## Rhodococcus jostii RHA1 culture supernatant proteins over five days in minimal medium or lignin-derived liquor (1 to 157 of 315)

Culture supernatants of Rhodococcus jostii RHA1 grown in M9 minimal medium or in medium containing alkaline pretreated liquor, a lignin-rich stream from alkaline pretreatment of plant biomass, were collected after one, three and five days. Their proteins, including secreted proteins and any released in membrane vesicles, were analysed by label-free LC-MS/MS.

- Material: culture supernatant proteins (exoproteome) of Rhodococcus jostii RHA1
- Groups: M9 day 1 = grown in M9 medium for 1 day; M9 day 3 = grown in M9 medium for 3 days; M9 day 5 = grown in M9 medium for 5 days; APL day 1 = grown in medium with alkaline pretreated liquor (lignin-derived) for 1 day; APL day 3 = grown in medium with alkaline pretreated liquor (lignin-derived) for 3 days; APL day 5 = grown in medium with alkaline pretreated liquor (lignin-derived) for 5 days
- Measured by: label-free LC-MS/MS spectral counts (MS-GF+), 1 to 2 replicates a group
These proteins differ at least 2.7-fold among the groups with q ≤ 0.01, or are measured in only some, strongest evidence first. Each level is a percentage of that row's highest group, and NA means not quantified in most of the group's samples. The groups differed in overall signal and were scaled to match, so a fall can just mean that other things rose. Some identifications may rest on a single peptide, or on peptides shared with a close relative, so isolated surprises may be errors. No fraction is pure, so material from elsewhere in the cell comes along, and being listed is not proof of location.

RHA1_ro05205 (DUF4185 domain-containing protein): M9 day 1 = <1, M9 day 3 = 8, M9 day 5 = 4, APL day 1 = 13, APL day 3 = 100, APL day 5 = 99; RHA1_ro02137 (probable nucleoside-diphosphate-sugar epimerase): M9 day 1 = 3, M9 day 3 = <1, M9 day 5 = 1, APL day 1 = 100, APL day 3 = 44, APL day 5 = 30; RHA1_ro02254 (Tat pathway signal protein): M9 day 1 = 3, M9 day 3 = 4, M9 day 5 = 4, APL day 1 = 50, APL day 3 = 97, APL day 5 = 100; RHA1_ro05124 (reductase): M9 day 1 = <1, M9 day 3 = 2, M9 day 5 = 1, APL day 1 = 98, APL day 3 = 100, APL day 5 = 92; RHA1_ro05571 (possible lipoprotein): M9 day 1 = 1, M9 day 3 = 7, M9 day 5 = 6, APL day 1 = 54, APL day 3 = 100, APL day 5 = 97; RHA1_ro05836 (catalase): M9 day 1 = 74, M9 day 3 = 70, M9 day 5 = 100, APL day 1 = 2, APL day 3 = 5, APL day 5 = 6; RHA1_ro01124 (probable protein p60 precursor): M9 day 1 = 6, M9 day 3 = 6, M9 day 5 = 4, APL day 1 = 74, APL day 3 = 100, APL day 5 = 91; RHA1_ro04058 (probable mycolyltransferase): M9 day 1 = 3, M9 day 3 = 11, M9 day 5 = 10, APL day 1 = 39, APL day 3 = 84, APL day 5 = 100; RHA1_ro05676 (DUF218 domain-containing protein): M9 day 1 = 3, M9 day 3 = 11, M9 day 5 = 11, APL day 1 = 17, APL day 3 = 89, APL day 5 = 100; RHA1_ro02960 (Secreted protein): M9 day 1 = 2, M9 day 3 = 4, M9 day 5 = 7, APL day 1 = 19, APL day 3 = 100, APL day 5 = 93; RHA1_ro04168 (possible membrane transport protein): M9 day 1 = 2, M9 day 3 = 2, M9 day 5 = 2, APL day 1 = 21, APL day 3 = 74, APL day 5 = 100; RHA1_ro01967 (possible Mce family protein): M9 day 1 = 2, M9 day 3 = 3, M9 day 5 = 4, APL day 1 = 34, APL day 3 = 100, APL day 5 = 58; RHA1_ro03526 (possible 1,4-beta-N-acetylmuramidase): M9 day 1 = NA, M9 day 3 = 3, M9 day 5 = 3, APL day 1 = 17, APL day 3 = 88, APL day 5 = 100; RHA1_ro05130 (CoA synthetase): M9 day 1 = NA, M9 day 3 = NA, M9 day 5 = 2, APL day 1 = 100, APL day 3 = 94, APL day 5 = 68; RHA1_ro02539 (4-hydroxybenzoate 3-monooxygenase): M9 day 1 = 2, M9 day 3 = NA, M9 day 5 = NA, APL day 1 = 70, APL day 3 = 96, APL day 5 = 100; RHA1_ro03680 (DNA topoisomerase subunit A): M9 day 1 = 2, M9 day 3 = 16, M9 day 5 = 16, APL day 1 = 52, APL day 3 = 100, APL day 5 = 96; RHA1_ro04466 (alanine dehydrogenase): M9 day 1 = 14, M9 day 3 = 2, M9 day 5 = 2, APL day 1 = 95, APL day 3 = 70, APL day 5 = 100; RHA1_ro05849 (NlpC/P60 domain-containing protein): M9 day 1 = 3, M9 day 3 = 6, M9 day 5 = NA, APL day 1 = NA, APL day 3 = 85, APL day 5 = 100; RHA1_ro05086 (Peptidase S1 family protein): M9 day 1 = 3, M9 day 3 = 39, M9 day 5 = 46, APL day 1 = 72, APL day 3 = 73, APL day 5 = 100; RHA1_ro01215 (probable lipase precursor): M9 day 1 = 3, M9 day 3 = 25, M9 day 5 = 24, APL day 1 = 41, APL day 3 = 100, APL day 5 = 94; RHA1_ro02067 (Secreted protein): M9 day 1 = NA, M9 day 3 = 4, M9 day 5 = 3, APL day 1 = 43, APL day 3 = 92, APL day 5 = 100; RHA1_ro04315 (penicillin-binding protein): M9 day 1 = 4, M9 day 3 = 14, M9 day 5 = 15, APL day 1 = 42, APL day 3 = 100, APL day 5 = 95; RHA1_ro01125 (possible secreted protein): M9 day 1 = 4, M9 day 3 = 5, M9 day 5 = 3, APL day 1 = 97, APL day 3 = 100, APL day 5 = 89; RHA1_ro00118 (LGFP repeat-containing protein): M9 day 1 = 2, M9 day 3 = 7, M9 day 5 = 13, APL day 1 = 9, APL day 3 = 99, APL day 5 = 100; RHA1_ro05784 (Secreted protein): M9 day 1 = 3, M9 day 3 = 27, M9 day 5 = 42, APL day 1 = 22, APL day 3 = 55, APL day 5 = 100; RHA1_ro03276 (alkyl hydroperoxide reductase subunit F): M9 day 1 = 3, M9 day 3 = 2, M9 day 5 = 2, APL day 1 = 100, APL day 3 = 49, APL day 5 = 30; RHA1_ro06372 (probable triacylglycerol lipase): M9 day 1 = 2, M9 day 3 = 17, M9 day 5 = 23, APL day 1 = 12, APL day 3 = 100, APL day 5 = 78; RHA1_ro05808 (AB hydrolase-1 domain-containing protein): M9 day 1 = 3, M9 day 3 = 24, M9 day 5 = 38, APL day 1 = 9, APL day 3 = 100, APL day 5 = 83.
RHA1_ro01969 (possible Mce family protein): M9 day 1 = NA, M9 day 3 = 3, M9 day 5 = 3, APL day 1 = 36, APL day 3 = 100, APL day 5 = 67; RHA1_ro00629 (probable cutinase): M9 day 1 = 3, M9 day 3 = 7, M9 day 5 = 14, APL day 1 = 33, APL day 3 = 84, APL day 5 = 100; RHA1_ro01968 (possible Mce family protein): M9 day 1 = 2, M9 day 3 = 4, M9 day 5 = 6, APL day 1 = 32, APL day 3 = 100, APL day 5 = 55; RHA1_ro01628 (Phenylalanine dehydrogenase): M9 day 1 = 100, M9 day 3 = 4, M9 day 5 = 3, APL day 1 = NA, APL day 3 = NA, APL day 5 = NA; RHA1_ro03698 (peptidoglycan glycosyltransferase): M9 day 1 = NA, M9 day 3 = 3, M9 day 5 = 10, APL day 1 = NA, APL day 3 = 78, APL day 5 = 100; RHA1_ro05217 (possible antigenic 85 complex protein): M9 day 1 = 4, M9 day 3 = 7, M9 day 5 = 6, APL day 1 = 18, APL day 3 = 100, APL day 5 = 78; RHA1_ro04481 (probable trehalose-phosphatase/ glycoside hydrolase): M9 day 1 = 100, M9 day 3 = 40, M9 day 5 = 38, APL day 1 = NA, APL day 3 = 6, APL day 5 = 4; RHA1_ro03685 (chorismate mutase): M9 day 1 = 3, M9 day 3 = 6, M9 day 5 = NA, APL day 1 = NA, APL day 3 = 86, APL day 5 = 100; RHA1_ro04060 (probable antigen 85 complex protein): M9 day 1 = 4, M9 day 3 = 13, M9 day 5 = 13, APL day 1 = 32, APL day 3 = 100, APL day 5 = 89; RHA1_ro05983 (Transglycosylase SLT domain-containing protein): M9 day 1 = 4, M9 day 3 = 23, M9 day 5 = 22, APL day 1 = 38, APL day 3 = 100, APL day 5 = 75; RHA1_ro02864 (aldehyde dehydrogenase): M9 day 1 = 100, M9 day 3 = 45, M9 day 5 = 51, APL day 1 = 4, APL day 3 = NA, APL day 5 = 4; purA (Adenylosuccinate synthetase): M9 day 1 = 66, M9 day 3 = 70, M9 day 5 = 100, APL day 1 = 4, APL day 3 = 29, APL day 5 = 50; RHA1_ro05963 (SMP-30/Gluconolactonase/LRE-like region domain-containing protein): M9 day 1 = 3, M9 day 3 = 9, M9 day 5 = 17, APL day 1 = 47, APL day 3 = 99, APL day 5 = 100; RHA1_ro04222 (probable acetyl/propionyl-CoA carboxylase alpha subunit): M9 day 1 = 100, M9 day 3 = 97, M9 day 5 = 81, APL day 1 = 8, APL day 3 = 15, APL day 5 = 13; RHA1_ro05444 (GDP-mannose 4,6-dehydratase): M9 day 1 = 29, M9 day 3 = 67, M9 day 5 = 100, APL day 1 = NA, APL day 3 = 6, APL day 5 = 4; RHA1_ro04059 (probable antigen 85 complex protein): M9 day 1 = 8, M9 day 3 = 16, M9 day 5 = 14, APL day 1 = 51, APL day 3 = 94, APL day 5 = 100; RHA1_ro03650 (thioredoxin-disulfide reductase): M9 day 1 = 100, M9 day 3 = 29, M9 day 5 = 38, APL day 1 = 57, APL day 3 = 8, APL day 5 = 5; RHA1_ro00149 (Secreted protein): M9 day 1 = NA, M9 day 3 = 10, M9 day 5 = 6, APL day 1 = 35, APL day 3 = 67, APL day 5 = 100; RHA1_ro02046 (Secreted protein): M9 day 1 = 6, M9 day 3 = 31, M9 day 5 = 34, APL day 1 = 37, APL day 3 = 93, APL day 5 = 100; RHA1_ro05113 (possible conserved lipoprotein): M9 day 1 = 9, M9 day 3 = 7, M9 day 5 = 10, APL day 1 = 57, APL day 3 = 100, APL day 5 = 63; RHA1_ro06103 (non-ribosomal peptide synthetase): M9 day 1 = 64, M9 day 3 = 69, M9 day 5 = 35, APL day 1 = 4, APL day 3 = 100, APL day 5 = 80; prcA (Proteasome subunit alpha): M9 day 1 = 36, M9 day 3 = 54, M9 day 5 = 100, APL day 1 = 6, APL day 3 = 7, APL day 5 = 9; RHA1_ro00140 (possible lipase): M9 day 1 = 6, M9 day 3 = 21, M9 day 5 = 33, APL day 1 = 31, APL day 3 = 90, APL day 5 = 100; RHA1_ro05481 (probable protease): M9 day 1 = 10, M9 day 3 = 6, M9 day 5 = 10, APL day 1 = 48, APL day 3 = 100, APL day 5 = 55; RHA1_ro01542 (methylmalonate-semialdehyde dehydrogenase (acylating)): M9 day 1 = 100, M9 day 3 = 56, M9 day 5 = 72, APL day 1 = 6, APL day 3 = 15, APL day 5 = 17; RHA1_ro01094 (peptidoglycan glycosyltransferase): M9 day 1 = NA, M9 day 3 = 5, M9 day 5 = 4, APL day 1 = 37, APL day 3 = 100, APL day 5 = 72; RHA1_ro00102 (CsbD-like domain-containing protein): M9 day 1 = 3, M9 day 3 = 7, M9 day 5 = 6, APL day 1 = 100, APL day 3 = 50, APL day 5 = 64; RHA1_ro02282 (Glycine zipper family protein): M9 day 1 = NA, M9 day 3 = 4, M9 day 5 = NA, APL day 1 = NA, APL day 3 = 38, APL day 5 = 100.
RHA1_ro03696 (probable serine/threonine protein kinase): M9 day 1 = 4, M9 day 3 = 5, M9 day 5 = 22, APL day 1 = 6, APL day 3 = 100, APL day 5 = 74; RHA1_ro01590 (DUF4185 domain-containing protein): M9 day 1 = 9, M9 day 3 = 33, M9 day 5 = 38, APL day 1 = 31, APL day 3 = 71, APL day 5 = 100; RHA1_ro02433 (transcriptional regulator, MarR family): M9 day 1 = 6, M9 day 3 = 4, M9 day 5 = 7, APL day 1 = 100, APL day 3 = 82, APL day 5 = 57; RHA1_ro07209 (NlpC/P60 domain-containing protein): M9 day 1 = 3, M9 day 3 = 13, M9 day 5 = 17, APL day 1 = 16, APL day 3 = 100, APL day 5 = 96; RHA1_ro01335 (protocatechuate dioxygenase beta subunit): M9 day 1 = 4, M9 day 3 = NA, M9 day 5 = 7, APL day 1 = 100, APL day 3 = 68, APL day 5 = 48; RHA1_ro05282 (Uncharacterized protein): M9 day 1 = NA, M9 day 3 = 5, M9 day 5 = 9, APL day 1 = 24, APL day 3 = 45, APL day 5 = 100; RHA1_ro05180 (phosphoenolpyruvate carboxykinase (GTP)): M9 day 1 = 100, M9 day 3 = 58, M9 day 5 = 52, APL day 1 = 9, APL day 3 = 13, APL day 5 = 12; RHA1_ro01994 (probable succinate-semialdehyde dehydrogenase (NAD(P)+)): M9 day 1 = 27, M9 day 3 = 8, M9 day 5 = 6, APL day 1 = 100, APL day 3 = 80, APL day 5 = 53; RHA1_ro04027 (probable triacylglycerol lipase): M9 day 1 = NA, M9 day 3 = 4, M9 day 5 = NA, APL day 1 = NA, APL day 3 = 62, APL day 5 = 100; RHA1_ro05982 (Transglycosylase SLT domain-containing protein): M9 day 1 = 10, M9 day 3 = 10, M9 day 5 = 6, APL day 1 = 100, APL day 3 = 82, APL day 5 = 68; RHA1_ro01910 (probable acyl CoA dehydrogenase): M9 day 1 = 28, M9 day 3 = 5, M9 day 5 = 4, APL day 1 = 100, APL day 3 = 43, APL day 5 = 26; RHA1_ro01966 (possible Mce family protein): M9 day 1 = NA, M9 day 3 = 8, M9 day 5 = 4, APL day 1 = 44, APL day 3 = 100, APL day 5 = 41; RHA1_ro04050 (Peptidoglycan recognition protein family domain-containing protein): M9 day 1 = 5, M9 day 3 = 9, M9 day 5 = 7, APL day 1 = 55, APL day 3 = 100, APL day 5 = 62; RHA1_ro04074 (possible porin protein): M9 day 1 = NA, M9 day 3 = 5, M9 day 5 = 6, APL day 1 = 5, APL day 3 = 100, APL day 5 = 84; RHA1_ro06773 (DNA repair ATPase): M9 day 1 = 12, M9 day 3 = 29, M9 day 5 = 100, APL day 1 = 18, APL day 3 = 7, APL day 5 = 6; RHA1_ro00143 (hypothetical protein): M9 day 1 = 57, M9 day 3 = 100, M9 day 5 = 83, APL day 1 = 18, APL day 3 = 5, APL day 5 = 11; RHA1_ro06108 (possible lipase): M9 day 1 = 12, M9 day 3 = 11, M9 day 5 = 9, APL day 1 = 59, APL day 3 = 100, APL day 5 = 81; RHA1_ro06188 (Uncharacterized protein): M9 day 1 = 9, M9 day 3 = 26, M9 day 5 = 39, APL day 1 = 22, APL day 3 = 94, APL day 5 = 100; RHA1_ro06802 (Uncharacterized protein): M9 day 1 = 55, M9 day 3 = 97, M9 day 5 = 100, APL day 1 = NA, APL day 3 = NA, APL day 5 = 5; RHA1_ro02500 (Secretory lipase): M9 day 1 = 17, M9 day 3 = 5, M9 day 5 = 5, APL day 1 = 48, APL day 3 = 100, APL day 5 = 63; RHA1_ro05011 (acetyl-coenzyme A carboxylase carboxyl transferase alpha and beta subunits): M9 day 1 = 18, M9 day 3 = 87, M9 day 5 = 100, APL day 1 = NA, APL day 3 = 17, APL day 5 = 10; RHA1_ro01712 (possible arabinofuranosidase): M9 day 1 = NA, M9 day 3 = 9, M9 day 5 = 4, APL day 1 = NA, APL day 3 = 74, APL day 5 = 100; RHA1_ro05669 (G5 domain-containing protein): M9 day 1 = 7, M9 day 3 = 3, M9 day 5 = 4, APL day 1 = 100, APL day 3 = 42, APL day 5 = 20; RHA1_ro01340 (acetyl-CoA C-acyltransferase): M9 day 1 = 12, M9 day 3 = 11, M9 day 5 = 15, APL day 1 = 100, APL day 3 = 94, APL day 5 = 95; RHA1_ro05125 (transcriptional regulator): M9 day 1 = NA, M9 day 3 = 5, M9 day 5 = NA, APL day 1 = 76, APL day 3 = 93, APL day 5 = 100; RHA1_ro01095 (possible conserved membrane protein): M9 day 1 = 4, M9 day 3 = 29, M9 day 5 = 18, APL day 1 = 36, APL day 3 = 100, APL day 5 = 90; RHA1_ro01329 (probable dipeptidyl aminopeptidase): M9 day 1 = 100, M9 day 3 = 68, M9 day 5 = 75, APL day 1 = NA, APL day 3 = 8, APL day 5 = 10; RHA1_ro01382 (membrane alanyl aminopeptidase): M9 day 1 = 78, M9 day 3 = 87, M9 day 5 = 100, APL day 1 = 12, APL day 3 = 15, APL day 5 = 18.
RHA1_ro03635 (DUF4185 domain-containing protein): M9 day 1 = 6, M9 day 3 = 13, M9 day 5 = 6, APL day 1 = 6, APL day 3 = 76, APL day 5 = 100; RHA1_ro01911 (probable acyl CoA dehydrogenase): M9 day 1 = 31, M9 day 3 = 7, M9 day 5 = 5, APL day 1 = 100, APL day 3 = 51, APL day 5 = 60; RHA1_ro04735 (Lipoprotein): M9 day 1 = 8, M9 day 3 = 23, M9 day 5 = 4, APL day 1 = 17, APL day 3 = 61, APL day 5 = 100; RHA1_ro07162 (possible lipase): M9 day 1 = 15, M9 day 3 = 6, M9 day 5 = 7, APL day 1 = 59, APL day 3 = 100, APL day 5 = 45; RHA1_ro02262 (probable oxidoreductase): M9 day 1 = 10, M9 day 3 = 13, M9 day 5 = 33, APL day 1 = 77, APL day 3 = 70, APL day 5 = 100; RHA1_ro01167 (glutamate--ammonia ligase): M9 day 1 = 100, M9 day 3 = 79, M9 day 5 = 90, APL day 1 = NA, APL day 3 = 13, APL day 5 = 9; RHA1_ro04520 (NodB homology domain-containing protein): M9 day 1 = 71, M9 day 3 = 74, M9 day 5 = 100, APL day 1 = NA, APL day 3 = NA, APL day 5 = 6; RHA1_ro06316 (phosphomannomutase): M9 day 1 = 94, M9 day 3 = 75, M9 day 5 = 100, APL day 1 = 39, APL day 3 = 18, APL day 5 = 9; RHA1_ro06336 (possible fatty acid desaturase): M9 day 1 = 37, M9 day 3 = 100, M9 day 5 = 62, APL day 1 = 6, APL day 3 = 21, APL day 5 = 25; RHA1_ro07186 (transketolase): M9 day 1 = 61, M9 day 3 = 78, M9 day 5 = 100, APL day 1 = 13, APL day 3 = 24, APL day 5 = 26; RHA1_ro01197 (pyruvate dehydrogenase E1 component): M9 day 1 = 88, M9 day 3 = 100, M9 day 5 = 99, APL day 1 = 15, APL day 3 = 25, APL day 5 = 25; RHA1_ro05705 (Cyclase): M9 day 1 = 9, M9 day 3 = 11, M9 day 5 = 20, APL day 1 = 44, APL day 3 = 68, APL day 5 = 100; RHA1_ro04407 (cell division protein FtsH): M9 day 1 = 22, M9 day 3 = 47, M9 day 5 = 71, APL day 1 = 9, APL day 3 = 60, APL day 5 = 100; RHA1_ro03163 (GmrSD restriction endonucleases N-terminal domain-containing protein): M9 day 1 = 47, M9 day 3 = 100, M9 day 5 = 88, APL day 1 = NA, APL day 3 = NA, APL day 5 = 10; RHA1_ro11176 (ABC sugar transporter, periplasmic substrate binding protein): M9 day 1 = 5, M9 day 3 = 12, M9 day 5 = 7, APL day 1 = 9, APL day 3 = 100, APL day 5 = 61; RHA1_ro01038 (quinolinate synthetase A subunit): M9 day 1 = 100, M9 day 3 = 43, M9 day 5 = 70, APL day 1 = 19, APL day 3 = 7, APL day 5 = 6; RHA1_ro05201 (YoaR-like putative peptidoglycan binding domain-containing protein): M9 day 1 = 5, M9 day 3 = NA, M9 day 5 = NA, APL day 1 = 65, APL day 3 = 100, APL day 5 = 36; RHA1_ro01420 (possible lipoprotein): M9 day 1 = 14, M9 day 3 = 9, M9 day 5 = 14, APL day 1 = 15, APL day 3 = 100, APL day 5 = 70; rplV (Large ribosomal subunit protein uL22): M9 day 1 = 76, M9 day 3 = 100, M9 day 5 = 63, APL day 1 = 15, APL day 3 = 17, APL day 5 = 23; RHA1_ro04777 (phosphoribosylamine--glycine ligase): M9 day 1 = 100, M9 day 3 = 59, M9 day 5 = 61, APL day 1 = 67, APL day 3 = 53, APL day 5 = 12; purL (Phosphoribosylformylglycinamidine synthase subunit PurL): M9 day 1 = 100, M9 day 3 = 51, M9 day 5 = 41, APL day 1 = 23, APL day 3 = 26, APL day 5 = 12; RHA1_ro03719 (Cutinase): M9 day 1 = 16, M9 day 3 = 20, M9 day 5 = 26, APL day 1 = 34, APL day 3 = 100, APL day 5 = 93; RHA1_ro05513 (possible antigenic 85 complex protein): M9 day 1 = 11, M9 day 3 = 6, M9 day 5 = 8, APL day 1 = 70, APL day 3 = 100, APL day 5 = 53; RHA1_ro07219 (possible membrane protein): M9 day 1 = 8, M9 day 3 = 81, M9 day 5 = 100, APL day 1 = NA, APL day 3 = 32, APL day 5 = 56; RHA1_ro06897 (protein-export membrane protein): M9 day 1 = 7, M9 day 3 = 49, M9 day 5 = 78, APL day 1 = 21, APL day 3 = 91, APL day 5 = 100; RHA1_ro06180 (alanine racemase): M9 day 1 = 55, M9 day 3 = 65, M9 day 5 = 100, APL day 1 = 8, APL day 3 = 43, APL day 5 = 43; RHA1_ro04962 (possible resuscitation-promoting factor): M9 day 1 = 13, M9 day 3 = 20, M9 day 5 = 18, APL day 1 = 15, APL day 3 = 100, APL day 5 = 85; RHA1_ro05474 (possible Fe-S reductase): M9 day 1 = 7, M9 day 3 = 89, M9 day 5 = 100, APL day 1 = 26, APL day 3 = 42, APL day 5 = 46.
RHA1_ro04205 (fatty oxidation complex alpha subunit): M9 day 1 = 21, M9 day 3 = 7, M9 day 5 = 9, APL day 1 = 70, APL day 3 = 100, APL day 5 = 95; pepA (Probable cytosol aminopeptidase): M9 day 1 = 9, M9 day 3 = 30, M9 day 5 = 100, APL day 1 = 38, APL day 3 = 32, APL day 5 = 65; RHA1_ro06285 (thiosulfate sulfurtransferase): M9 day 1 = 100, M9 day 3 = 50, M9 day 5 = 44, APL day 1 = 10, APL day 3 = 9, APL day 5 = 16; RHA1_ro02395 (Secreted protein): M9 day 1 = 7, M9 day 3 = 10, M9 day 5 = 13, APL day 1 = 13, APL day 3 = 94, APL day 5 = 100; RHA1_ro00661 (possible 3-carboxymuconate cyclase): M9 day 1 = NA, M9 day 3 = NA, M9 day 5 = 8, APL day 1 = NA, APL day 3 = 96, APL day 5 = 100; RHA1_ro05196 (beta-N-acetylhexosaminidase): M9 day 1 = 10, M9 day 3 = 6, M9 day 5 = 13, APL day 1 = 80, APL day 3 = 100, APL day 5 = 61; RHA1_ro04960 (probable 85 complex protein): M9 day 1 = NA, M9 day 3 = 10, M9 day 5 = 9, APL day 1 = 8, APL day 3 = 45, APL day 5 = 100; RHA1_ro03687 (Secreted protein): M9 day 1 = NA, M9 day 3 = 10, M9 day 5 = 5, APL day 1 = NA, APL day 3 = 10, APL day 5 = 100; rplT (Large ribosomal subunit protein bL20): M9 day 1 = 76, M9 day 3 = 100, M9 day 5 = 97, APL day 1 = 18, APL day 3 = 20, APL day 5 = 24; RHA1_ro05704 (Glucose/Sorbosone dehydrogenase domain-containing protein): M9 day 1 = 17, M9 day 3 = 25, M9 day 5 = 26, APL day 1 = 39, APL day 3 = 87, APL day 5 = 100; rplO (Large ribosomal subunit protein uL15): M9 day 1 = 44, M9 day 3 = 100, M9 day 5 = 74, APL day 1 = 12, APL day 3 = 17, APL day 5 = 18; RHA1_ro03744 (propionyl-CoA carboxylase beta subunit): M9 day 1 = 5, M9 day 3 = 8, M9 day 5 = 9, APL day 1 = 100, APL day 3 = NA, APL day 5 = 46; RHA1_ro04841 (phosphoribosylformylglycinamidine cyclo-ligase): M9 day 1 = 100, M9 day 3 = 36, M9 day 5 = 54, APL day 1 = 43, APL day 3 = 13, APL day 5 = 9; rplB (Large ribosomal subunit protein uL2): M9 day 1 = 65, M9 day 3 = 100, M9 day 5 = 81, APL day 1 = 16, APL day 3 = 33, APL day 5 = 36; RHA1_ro05145 (VOC domain-containing protein): M9 day 1 = 5, M9 day 3 = 34, M9 day 5 = 26, APL day 1 = 100, APL day 3 = 87, APL day 5 = 88; RHA1_ro02831 (aldehyde dehydrogenase): M9 day 1 = 50, M9 day 3 = 9, M9 day 5 = 7, APL day 1 = 100, APL day 3 = 66, APL day 5 = 40; RHA1_ro00975 (SalK): M9 day 1 = 9, M9 day 3 = 14, M9 day 5 = 6, APL day 1 = 26, APL day 3 = 61, APL day 5 = 100; RHA1_ro02861 (3-hydroxyacyl-CoA dehydrogenase): M9 day 1 = 100, M9 day 3 = 8, M9 day 5 = NA, APL day 1 = NA, APL day 3 = NA, APL day 5 = NA; RHA1_ro05477 (DUF8020 domain-containing protein): M9 day 1 = 19, M9 day 3 = 22, M9 day 5 = 5, APL day 1 = 13, APL day 3 = 100, APL day 5 = 74; RHA1_ro01182 (Uncharacterized protein): M9 day 1 = 100, M9 day 3 = 32, M9 day 5 = 52, APL day 1 = 19, APL day 3 = 9, APL day 5 = 6; RHA1_ro06044 (AMIN-like domain-containing protein): M9 day 1 = 7, M9 day 3 = 9, M9 day 5 = 16, APL day 1 = 25, APL day 3 = 51, APL day 5 = 100; RHA1_ro04054 (possible glycosyltransferase): M9 day 1 = 25, M9 day 3 = 100, M9 day 5 = 69, APL day 1 = 12, APL day 3 = 26, APL day 5 = 7; RHA1_ro03675 (histidine kinase): M9 day 1 = 11, M9 day 3 = 44, M9 day 5 = 48, APL day 1 = NA, APL day 3 = 54, APL day 5 = 100; RHA1_ro04189 (probable antigen 85 complex protein): M9 day 1 = 21, M9 day 3 = 24, M9 day 5 = 21, APL day 1 = 73, APL day 3 = 100, APL day 5 = 91; RHA1_ro06072 (possible coenzyme synthesis protein): M9 day 1 = 100, M9 day 3 = 8, M9 day 5 = 7, APL day 1 = NA, APL day 3 = NA, APL day 5 = NA; RHA1_ro06389 (UPF0182 protein RHA1_ro06389): M9 day 1 = 15, M9 day 3 = 55, M9 day 5 = 51, APL day 1 = 37, APL day 3 = 93, APL day 5 = 100; RHA1_ro07149 (dihydroorotase): M9 day 1 = 86, M9 day 3 = 89, M9 day 5 = 100, APL day 1 = 49, APL day 3 = 13, APL day 5 = 12; RHA1_ro02993 (Xylose isomerase-like TIM barrel domain-containing protein): M9 day 1 = 100, M9 day 3 = 30, M9 day 5 = 38, APL day 1 = NA, APL day 3 = 19, APL day 5 = 9.
RHA1_ro02182 (thiamine biosynthesis protein ThiC): M9 day 1 = 78, M9 day 3 = 100, M9 day 5 = 93, APL day 1 = NA, APL day 3 = 11, APL day 5 = 26; RHA1_ro02419 (possible fumarate reductase): M9 day 1 = 8, M9 day 3 = NA, M9 day 5 = 23, APL day 1 = 16, APL day 3 = 60, APL day 5 = 100; RHA1_ro04421 (possible LSR2 protein precursor): M9 day 1 = 8, M9 day 3 = 94, M9 day 5 = 100, APL day 1 = 23, APL day 3 = 12, APL day 5 = 21; RHA1_ro00969 (excision nuclease ABC subunit A (UvrA protein)): M9 day 1 = 21, M9 day 3 = 90, M9 day 5 = 60, APL day 1 = 14, APL day 3 = 97, APL day 5 = 100; RHA1_ro03951 (probable thiolase): M9 day 1 = 100, M9 day 3 = 30, M9 day 5 = 29, APL day 1 = NA, APL day 3 = 9, APL day 5 = 8; RHA1_ro06801 (possible transcriptional regulator, LysR family): M9 day 1 = 8, M9 day 3 = 100, M9 day 5 = 59, APL day 1 = NA, APL day 3 = 11, APL day 5 = 10; RHA1_ro04302 (possible oxidase): M9 day 1 = 14, M9 day 3 = 50, M9 day 5 = 90, APL day 1 = NA, APL day 3 = 99, APL day 5 = 100; RHA1_ro02268 (possible lipoprotein): M9 day 1 = 12, M9 day 3 = 24, M9 day 5 = 26, APL day 1 = 70, APL day 3 = 100, APL day 5 = 70; RHA1_ro06481 (possible glucose dehydrogenase): M9 day 1 = 9, M9 day 3 = 21, M9 day 5 = 8, APL day 1 = 12, APL day 3 = 69, APL day 5 = 100; RHA1_ro02587 (mycothiol-dependent formaldehyde dehydrogenase): M9 day 1 = 100, M9 day 3 = 8, M9 day 5 = 9, APL day 1 = NA, APL day 3 = 49, APL day 5 = 17; pgi1 (Glucose-6-phosphate isomerase 1): M9 day 1 = 65, M9 day 3 = 78, M9 day 5 = 100, APL day 1 = 15, APL day 3 = 28, APL day 5 = 44; RHA1_ro01442 (probable nicotinate phosphoribosyltransferase): M9 day 1 = 85, M9 day 3 = 78, M9 day 5 = 100, APL day 1 = 15, APL day 3 = 11, APL day 5 = 37; RHA1_ro03443 (DUF1707 domain-containing protein): M9 day 1 = NA, M9 day 3 = NA, M9 day 5 = 8, APL day 1 = 12, APL day 3 = 100, APL day 5 = 37; RHA1_ro00923 (GTP-binding protein): M9 day 1 = 7, M9 day 3 = 59, M9 day 5 = 26, APL day 1 = 15, APL day 3 = 100, APL day 5 = 68; RHA1_ro03525 (Phospholipase C): M9 day 1 = NA, M9 day 3 = 8, M9 day 5 = 70, APL day 1 = NA, APL day 3 = 56, APL day 5 = 100; RHA1_ro00902 (glycine dehydrogenase (decarboxylating)): M9 day 1 = 100, M9 day 3 = 49, M9 day 5 = 28, APL day 1 = 54, APL day 3 = 9, APL day 5 = 16; RHA1_ro05926 (probable transcriptional regulator, MarR family): M9 day 1 = 17, M9 day 3 = 8, M9 day 5 = 13, APL day 1 = 100, APL day 3 = 56, APL day 5 = 83.

Secreted and cell-envelope proteins rise in the liquor-grown cultures, among them a mycolyltransferase, several Mce family proteins, lipases, a cutinase and NlpC/P60-type cell-wall hydrolases, along with the aromatic-degrading 4-hydroxybenzoate 3-monooxygenase. Supernatants also hold cytoplasmic enzymes such as catalase, phosphoenolpyruvate carboxykinase and pyruvate dehydrogenase, which are higher in M9 and likely come partly from lysed cells. Most conditions have two biological replicates, but APL day 1 has only one.